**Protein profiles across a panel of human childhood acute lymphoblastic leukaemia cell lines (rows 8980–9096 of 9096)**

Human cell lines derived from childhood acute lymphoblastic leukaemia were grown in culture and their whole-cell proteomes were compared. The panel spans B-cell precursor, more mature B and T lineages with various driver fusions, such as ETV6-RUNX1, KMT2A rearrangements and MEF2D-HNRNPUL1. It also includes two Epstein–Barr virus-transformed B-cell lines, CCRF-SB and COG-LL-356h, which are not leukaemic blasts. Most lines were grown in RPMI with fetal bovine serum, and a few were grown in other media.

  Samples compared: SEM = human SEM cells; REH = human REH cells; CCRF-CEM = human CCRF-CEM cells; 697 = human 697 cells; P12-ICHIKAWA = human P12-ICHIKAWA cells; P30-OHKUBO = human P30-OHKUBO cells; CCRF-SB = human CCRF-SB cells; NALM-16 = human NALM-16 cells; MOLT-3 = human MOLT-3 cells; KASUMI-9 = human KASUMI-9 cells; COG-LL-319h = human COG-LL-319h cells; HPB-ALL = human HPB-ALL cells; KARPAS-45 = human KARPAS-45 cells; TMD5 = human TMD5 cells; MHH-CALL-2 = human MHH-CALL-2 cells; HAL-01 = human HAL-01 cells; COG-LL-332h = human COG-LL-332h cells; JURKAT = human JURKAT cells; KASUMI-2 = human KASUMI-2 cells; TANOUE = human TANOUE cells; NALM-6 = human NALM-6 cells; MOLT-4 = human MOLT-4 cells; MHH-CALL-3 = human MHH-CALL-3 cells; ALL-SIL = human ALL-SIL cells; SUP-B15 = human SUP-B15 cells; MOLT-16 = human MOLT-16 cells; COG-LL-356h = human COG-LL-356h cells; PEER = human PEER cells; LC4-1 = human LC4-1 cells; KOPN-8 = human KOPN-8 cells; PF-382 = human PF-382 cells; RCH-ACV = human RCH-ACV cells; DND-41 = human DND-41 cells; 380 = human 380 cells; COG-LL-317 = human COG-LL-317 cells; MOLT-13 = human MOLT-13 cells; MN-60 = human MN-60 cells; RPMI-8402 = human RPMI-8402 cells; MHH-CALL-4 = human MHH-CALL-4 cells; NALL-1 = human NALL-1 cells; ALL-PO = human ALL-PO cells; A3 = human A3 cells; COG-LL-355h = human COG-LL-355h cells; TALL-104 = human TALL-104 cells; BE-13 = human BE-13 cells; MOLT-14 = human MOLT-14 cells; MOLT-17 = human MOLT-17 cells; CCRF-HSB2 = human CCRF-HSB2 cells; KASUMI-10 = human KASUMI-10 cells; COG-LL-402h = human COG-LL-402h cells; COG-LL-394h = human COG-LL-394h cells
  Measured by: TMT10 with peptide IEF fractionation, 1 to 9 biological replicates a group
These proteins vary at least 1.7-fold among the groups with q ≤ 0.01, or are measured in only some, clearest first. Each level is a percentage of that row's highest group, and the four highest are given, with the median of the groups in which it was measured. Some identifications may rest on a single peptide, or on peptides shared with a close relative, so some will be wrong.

  USP48, Ubiquitin carboxyl-terminal hydrolase 48 — RPMI-8402 (100), REH (98), CCRF-SB (97), 697 (96), median of 51 (75)
  Z83844.1, novel transcript — TANOUE (100), NALL-1 (93), COG-LL-394h (90), SEM (82), median of 51 (70)
  JAGN1, Protein jagunal homolog 1 — MN-60 (100), TALL-104 (98), SEM (98), COG-LL-356h (97), median of 51 (79)
  YIF1B, Protein YIF1B — TALL-104 (100), COG-LL-394h (97), CCRF-HSB2 (91), BE-13 (89), median of 51 (75)
  BLZF1, Golgin-45 — MOLT-16 (100), MOLT-13 (96), MOLT-4 (90), CCRF-HSB2 (90), median of 51 (71)
  FBLL1, RNA 2'-O-methyltransferase FBLL1 — ALL-PO (100), MN-60 (99), TANOUE (97), MOLT-3 (93), median of 51 (75)
  ZNF653, Zinc finger protein 653 — MOLT-17 (100), HPB-ALL (99), MOLT-14 (98), COG-LL-319h (97), median of 51 (80)
  ZNF408, Zinc finger protein 408 — COG-LL-394h (100), COG-LL-355h (96), COG-LL-402h (96), MHH-CALL-3 (93), median of 51 (75)
  TMEM167A, Protein kish-A — KASUMI-10 (100), MOLT-13 (99), TALL-104 (99), ALL-SIL (94), median of 49 (71)
  POLD1, DNA polymerase delta catalytic subunit — PEER (100), A3 (100), ALL-PO (99), P12-ICHIKAWA (99), median of 51 (81)
  ALKBH6, Probable RNA/DNA demethylase ALKBH6 — MOLT-16 (100), TALL-104 (94), 380 (86), CCRF-SB (81), median of 51 (62)
  DDA1, DET1- and DDB1-associated protein 1 — JURKAT (100), MOLT-3 (99), MOLT-4 (97), A3 (95), median of 51 (77)
  PPRC1, Peroxisome proliferator-activated receptor gamma coactivator-related protein 1 — JURKAT (100), MOLT-14 (82), SEM (81), MOLT-13 (80), median of 51 (58)
  POM121, Nuclear envelope pore membrane protein POM 121 — SEM (100), TANOUE (98), PEER (97), COG-LL-402h (92), median of 51 (72)
  TBP, TATA-box binding protein — COG-LL-394h (100), NALL-1 (96), KASUMI-9 (87), MHH-CALL-4 (85), median of 51 (75)
  GPATCH3, G patch domain-containing protein 3 — REH (100), TANOUE (91), MHH-CALL-3 (86), SEM (85), median of 51 (69)
  SIK2, Serine/threonine-protein kinase SIK2 — COG-LL-402h (100), 697 (91), KASUMI-10 (90), CCRF-SB (89), median of 51 (77)
  SENP5, Sentrin-specific protease 5 — MOLT-16 (100), A3 (93), COG-LL-402h (93), RPMI-8402 (90), median of 51 (78)
  MED7, Mediator of RNA polymerase II transcription subunit 7 — MOLT-14 (100), KASUMI-10 (96), CCRF-HSB2 (92), RPMI-8402 (88), median of 51 (63)
  UBIAD1, UbiA prenyltransferase domain-containing protein 1 — 697 (100), ALL-PO (94), MHH-CALL-3 (87), CCRF-SB (87), median of 51 (66)
  CCDC137, Coiled-coil domain-containing protein 137 — MOLT-4 (100), REH (95), JURKAT (89), NALM-6 (88), median of 51 (70)
  NCAPH, non-SMC condensin I complex subunit H — PF-382 (100), KARPAS-45 (94), RPMI-8402 (92), COG-LL-319h (87), median of 25 (71)
  C19orf12, Protein C19orf12 — TALL-104 (100), COG-LL-355h (92), ALL-PO (83), COG-LL-394h (76), median of 50 (59)
  HNRNPA1L2, Heterogeneous nuclear ribonucleoprotein A1-like 2 — HPB-ALL (100), MOLT-14 (100), 380 (93), MOLT-4 (92), median of 51 (76)
  FANCC, Fanconi anemia group C protein — KARPAS-45 (100), RPMI-8402 (82), KASUMI-2 (78), SEM (74), median of 51 (60)
  ZNF41, Zinc finger protein 41 — NALL-1 (100), BE-13 (99), 697 (96), CCRF-HSB2 (94), median of 35 (74)
  SFI1, Protein SFI1 homolog — MOLT-3 (100), MHH-CALL-2 (94), COG-LL-394h (93), MOLT-13 (91), median of 51 (75)
  FRYL, FRY like transcription coactivator — COG-LL-332h (100), RPMI-8402 (100), ALL-SIL (95), MOLT-13 (93), median of 51 (69)
  ARL5A, ADP-ribosylation factor-like protein 5A — KASUMI-10 (100), MN-60 (91), NALL-1 (91), HPB-ALL (89), median of 51 (68)
  DYM, Dymeclin — NALM-16 (100), NALL-1 (72), COG-LL-317 (71), MHH-CALL-2 (70), median of 51 (60)
  ASB8, Ankyrin repeat and SOCS box protein 8 — TALL-104 (100), KASUMI-2 (93), MOLT-17 (89), A3 (87), median of 51 (72)
  CSNK1G2, Casein kinase I isoform gamma-2 — MOLT-13 (100), NALL-1 (100), REH (99), COG-LL-355h (86), median of 51 (65)
  POLG, DNA polymerase subunit gamma-1 — PEER (100), BE-13 (97), KARPAS-45 (93), ALL-SIL (89), median of 51 (66)
  MRPS18C, mitochondrial ribosomal protein S18C — 697 (100), CCRF-SB (100), A3 (99), ALL-SIL (99), median of 51 (76)
  ZKSCAN5, Zinc finger protein with KRAB and SCAN domains 5 — MOLT-3 (100), BE-13 (89), MOLT-4 (84), REH (83), median of 51 (68)
  KLHL12, Kelch-like protein 12 — TANOUE (100), A3 (94), NALM-6 (88), CCRF-SB (84), median of 51 (73)
  PUM1, Pumilio homolog 1 — HPB-ALL (100), MOLT-13 (90), 697 (90), SEM (89), median of 51 (75)
  ZNF410, Zinc finger protein 410 — KARPAS-45 (100), NALM-16 (90), COG-LL-394h (80), DND-41 (79), median of 51 (66)
  PSMA4, Proteasome subunit alpha type-4 — COG-LL-402h (100), TANOUE (86), COG-LL-356h (86), MHH-CALL-3 (79), median of 45 (69)
  TTC17, Tetratricopeptide repeat protein 17 — PF-382 (100), 697 (100), SUP-B15 (92), BE-13 (91), median of 51 (76)
  SEPHS2, Selenide, water dikinase 2 — CCRF-HSB2 (100), PEER (100), HPB-ALL (95), TALL-104 (88), median of 51 (70)
  RNF4, E3 ubiquitin-protein ligase RNF4 — A3 (100), JURKAT (95), MOLT-3 (77), REH (75), median of 51 (59)
  FOXN2, Forkhead box protein N2 — CCRF-HSB2 (100), KASUMI-10 (99), KASUMI-9 (97), SEM (96), median of 51 (76)
  U2AF1L4, Splicing factor U2AF 26 kDa subunit — NALL-1 (100), MOLT-13 (99), REH (98), KARPAS-45 (95), median of 51 (81)
  ZBTB9, Zinc finger and BTB domain-containing protein 9 — P30-OHKUBO (100), 697 (99), 380 (98), JURKAT (97), median of 51 (86)
  LSM5, U6 snRNA-associated Sm-like protein LSm5 — ALL-SIL (100), BE-13 (94), MOLT-16 (91), MHH-CALL-2 (91), median of 51 (76)
  SUPT3H, Transcription initiation protein SPT3 homolog — MOLT-13 (100), RPMI-8402 (98), TMD5 (91), MHH-CALL-4 (90), median of 51 (77)
  RANBP3, RAN binding protein 3 — COG-LL-394h (100), DND-41 (81), KASUMI-9 (79), COG-LL-332h (78), median of 21 (62)
  DNAJC19, Mitochondrial import inner membrane translocase subunit TIM14 — RPMI-8402 (100), NALL-1 (99), MOLT-4 (94), MN-60 (93), median of 51 (73)
  ORC3, Origin recognition complex subunit 3 — MOLT-4 (100), ALL-PO (100), MOLT-14 (99), NALL-1 (97), median of 51 (80)
  STK35, Serine/threonine-protein kinase 35 — JURKAT (100), MOLT-4 (88), MOLT-3 (87), DND-41 (84), median of 51 (67)
  SMIM7, small integral membrane protein 7 — CCRF-SB (100), COG-LL-356h (97), MOLT-3 (93), KASUMI-9 (92), median of 51 (69)
  POLR2J3, DNA-directed RNA polymerase II subunit RPB11-b2 — MOLT-13 (100), KASUMI-10 (94), COG-LL-317 (92), MHH-CALL-2 (90), median of 51 (74)
  TXNDC15, thioredoxin domain containing 15 — BE-13 (100), TALL-104 (94), MOLT-17 (92), A3 (91), median of 51 (71)
  PHF23, PHD finger protein 23 — MHH-CALL-3 (100), P12-ICHIKAWA (97), MHH-CALL-4 (96), KASUMI-9 (96), median of 51 (77)
  DDX59, Probable ATP-dependent RNA helicase DDX59 — JURKAT (100), MHH-CALL-3 (90), TANOUE (86), 380 (82), median of 51 (67)
  TMEM201, Transmembrane protein 201 — ALL-PO (100), 697 (88), COG-LL-402h (88), RCH-ACV (83), median of 51 (70)
  BTF3, Transcription factor BTF3 — KARPAS-45 (100), MOLT-14 (94), REH (89), A3 (88), median of 51 (60)
  FEN1, Flap endonuclease 1 — COG-LL-394h (100), ALL-SIL (88), COG-LL-319h (87), COG-LL-355h (84), median of 51 (74)
  DPYSL5, Dihydropyrimidinase-related protein 5 — 380 (100), COG-LL-319h (98), DND-41 (96), COG-LL-355h (86), median of 43 (69)
  OARD1, ADP-ribose glycohydrolase OARD1 — BE-13 (100), COG-LL-394h (96), ALL-SIL (95), COG-LL-355h (92), median of 51 (72)
  ZNF263, Zinc finger protein 263 — P12-ICHIKAWA (100), PF-382 (94), MHH-CALL-3 (93), TANOUE (92), median of 51 (78)
  ZNF665, Zinc finger protein 665 — TANOUE (100), 697 (85), KASUMI-10 (84), COG-LL-356h (80), median of 35 (61)
  RNF115, E3 ubiquitin-protein ligase RNF115 — CCRF-SB (100), 697 (99), TANOUE (95), MOLT-16 (92), median of 51 (70)
  MED21, Mediator of RNA polymerase II transcription subunit 21 — RPMI-8402 (100), MOLT-13 (88), MOLT-14 (81), KARPAS-45 (76), median of 51 (64)
  KATNIP, Katanin-interacting protein — COG-LL-402h (100), MHH-CALL-3 (100), CCRF-SB (95), HPB-ALL (95), median of 51 (77)
  B4GALT7, Beta-1,4-galactosyltransferase 7 — NALM-16 (100), KASUMI-2 (95), CCRF-SB (94), TANOUE (88), median of 51 (71)
  PDF, Peptide deformylase, mitochondrial — 697 (100), A3 (100), MN-60 (97), MHH-CALL-4 (95), median of 51 (71)
  TARBP2, RISC-loading complex subunit TARBP2 — P12-ICHIKAWA (100), SEM (98), TANOUE (98), MOLT-13 (96), median of 51 (79)
  ANKS3, ankyrin repeat and sterile alpha motif domain containing 3 — MOLT-4 (100), JURKAT (95), KASUMI-10 (92), COG-LL-394h (90), median of 46 (67)
  C1orf112, chromosome 1 open reading frame 112 — PEER (100), PF-382 (85), TANOUE (82), MOLT-16 (81), median of 34 (66)
  CWC15, Spliceosome-associated protein CWC15 homolog — JURKAT (100), MOLT-4 (91), HPB-ALL (90), MOLT-3 (89), median of 51 (77)
  ICMT, Protein-S-isoprenylcysteine O-methyltransferase — COG-LL-394h (100), A3 (99), HAL-01 (87), LC4-1 (85), median of 51 (68)
  ABITRAM, Protein Abitram — KASUMI-10 (100), BE-13 (91), DND-41 (89), COG-LL-394h (89), median of 51 (76)
  POLR2M, DNA-directed RNA polymerase II subunit GRINL1A, isoforms 4/5 — MHH-CALL-2 (100), COG-LL-332h (92), KARPAS-45 (90), COG-LL-402h (90), median of 51 (65)
  MFSD9, Major facilitator superfamily domain-containing protein 9 — MOLT-3 (100), COG-LL-394h (93), NALM-16 (92), COG-LL-402h (89), median of 38 (74)
  NAP1L4, Nucleosome assembly protein 1-like 4 — ALL-SIL (100), MN-60 (98), PEER (97), DND-41 (96), median of 51 (86)
  FAAP20, Fanconi anemia core complex-associated protein 20 — MOLT-3 (100), CCRF-SB (93), 697 (91), SEM (90), median of 51 (71)
  RPL27A, ribosomal protein L27a — MN-60 (100), 697 (96), COG-LL-356h (90), TANOUE (90), median of 51 (70)
  YME1L1, YME1 like 1 ATPase — TANOUE (100), MOLT-4 (100), JURKAT (93), COG-LL-332h (90), median of 51 (74)
  SEPTIN2, Septin-2 — TALL-104 (100), COG-LL-356h (93), MN-60 (90), ALL-SIL (86), median of 51 (67)
  MAD2L1BP, MAD2L1-binding protein — COG-LL-317 (100), MOLT-14 (96), COG-LL-319h (95), MOLT-17 (93), median of 51 (69)
  CNBP, CCHC-type zinc finger nucleic acid binding protein — SEM (100), PEER (92), REH (91), COG-LL-319h (88), median of 51 (68)
  FUS, RNA-binding protein FUS — MHH-CALL-3 (100), TANOUE (98), JURKAT (97), REH (95), median of 51 (81)
  ACTL6A, Actin-like protein 6A — RPMI-8402 (100), P12-ICHIKAWA (85), MOLT-14 (84), MHH-CALL-3 (84), median of 51 (72)
  RPL10, ribosomal protein L10 — 697 (100), COG-LL-356h (100), CCRF-SB (98), MOLT-16 (95), median of 51 (69)
  BRF2, Transcription factor IIIB 50 kDa subunit — PEER (100), ALL-PO (96), COG-LL-332h (93), KARPAS-45 (93), median of 51 (73)
  GTF2H4, General transcription factor IIH subunit 4 — KASUMI-10 (100), ALL-PO (94), COG-LL-355h (90), RPMI-8402 (87), median of 51 (74)
  IKZF5, Zinc finger protein Pegasus — MHH-CALL-3 (100), KASUMI-9 (99), 697 (99), ALL-PO (98), median of 51 (79)
  RPS26, Small ribosomal subunit protein eS26 — MN-60 (100), 697 (91), CCRF-SB (89), COG-LL-356h (84), median of 51 (69)
  CSNK1D, Casein kinase I isoform delta — MOLT-16 (100), JURKAT (91), MN-60 (90), MOLT-17 (82), median of 51 (70)
  ALG8, Dolichyl pyrophosphate Glc1Man9GlcNAc2 alpha-1,3-glucosyltransferase — P12-ICHIKAWA (100), PEER (100), ALL-PO (97), BE-13 (96), median of 51 (76)
  HNRNPH3, Heterogeneous nuclear ribonucleoprotein H3 — MOLT-3 (100), HPB-ALL (93), RPMI-8402 (87), P12-ICHIKAWA (86), median of 51 (73)
  GEMIN6, Gem-associated protein 6 — TANOUE (100), MN-60 (100), REH (97), MOLT-3 (94), median of 51 (81)
  FCF1, FCF1 rRNA-processing protein — ALL-PO (100), MN-60 (87), A3 (85), 697 (82), median of 51 (69)
  DDX39B, Spliceosome RNA helicase DDX39B — MOLT-14 (100), REH (91), NALL-1 (87), RCH-ACV (85), median of 51 (73)
  SMIM8, Small integral membrane protein 8 — 380 (100), KASUMI-10 (100), MOLT-14 (99), MOLT-17 (95), median of 51 (74)
  ZNF121, Zinc finger protein 121 — KASUMI-9 (100), ALL-SIL (100), RCH-ACV (99), CCRF-HSB2 (99), median of 51 (80)
  RBM45, RNA-binding protein 45 — CCRF-HSB2 (100), DND-41 (99), REH (97), BE-13 (95), median of 51 (76)
  ABHD13, Protein ABHD13 — MOLT-13 (100), NALM-16 (90), JURKAT (88), NALM-6 (88), median of 51 (73)
  GUCD1, Protein GUCD1 — 380 (100), NALL-1 (100), ALL-PO (94), COG-LL-394h (94), median of 51 (77)
  OPA3, Optic atrophy 3 protein — TALL-104 (100), NALM-16 (94), COG-LL-394h (90), NALM-6 (87), median of 51 (71)
  RSL24D1, Probable ribosome biogenesis protein RLP24 — TANOUE (100), MN-60 (98), REH (95), JURKAT (94), median of 51 (74)
  POLD2, DNA polymerase delta subunit 2 — COG-LL-394h (100), ALL-PO (91), MOLT-3 (83), TANOUE (82), median of 51 (72)
  FBXO7, F-box only protein 7 — DND-41 (100), BE-13 (91), PEER (91), KARPAS-45 (90), median of 51 (73)
  CENPM, Centromere protein M — MOLT-3 (100), COG-LL-319h (99), MOLT-4 (93), JURKAT (91), median of 51 (78)
  DPH7, Diphthine methyltransferase — TANOUE (100), TALL-104 (94), MOLT-14 (93), MOLT-13 (90), median of 51 (74)
  ATF6B, Cyclic AMP-dependent transcription factor ATF-6 beta — KASUMI-10 (100), PEER (98), SEM (91), P30-OHKUBO (91), median of 51 (73)
  FZR1, Fizzy-related protein homolog — P12-ICHIKAWA (100), BE-13 (99), MOLT-13 (96), CCRF-HSB2 (96), median of 51 (78)
  POP7, POP7 homolog, ribonuclease P/MRP subunit — MN-60 (100), NALM-6 (95), MOLT-16 (93), 697 (89), median of 51 (77)
  KCTD10, BTB/POZ domain-containing adapter for CUL3-mediated RhoA degradation protein 3 — CCRF-HSB2 (100), TALL-104 (95), KASUMI-10 (82), A3 (81), median of 51 (68)
  TNPO3, Transportin-3 — NALL-1 (100), MOLT-4 (96), PEER (92), TANOUE (89), median of 51 (73)
  UBE2J2, Ubiquitin-conjugating enzyme E2 J2 — KARPAS-45 (100), PEER (99), DND-41 (95), MN-60 (95), median of 51 (76)
  VMA21, Vacuolar ATPase assembly integral membrane protein VMA21 — REH (100), ALL-PO (99), TALL-104 (98), COG-LL-355h (96), median of 51 (71)
  RBBP4, Histone-binding protein RBBP4 — REH (100), MOLT-3 (93), HPB-ALL (89), P12-ICHIKAWA (88), median of 51 (77)
  BFAR, Bifunctional apoptosis regulator — JURKAT (100), TALL-104 (100), A3 (99), P30-OHKUBO (96), median of 51 (73)
  MARCHF6, E3 ubiquitin-protein ligase MARCHF6 — A3 (100), JURKAT (82), COG-LL-332h (80), PF-382 (79), median of 51 (70)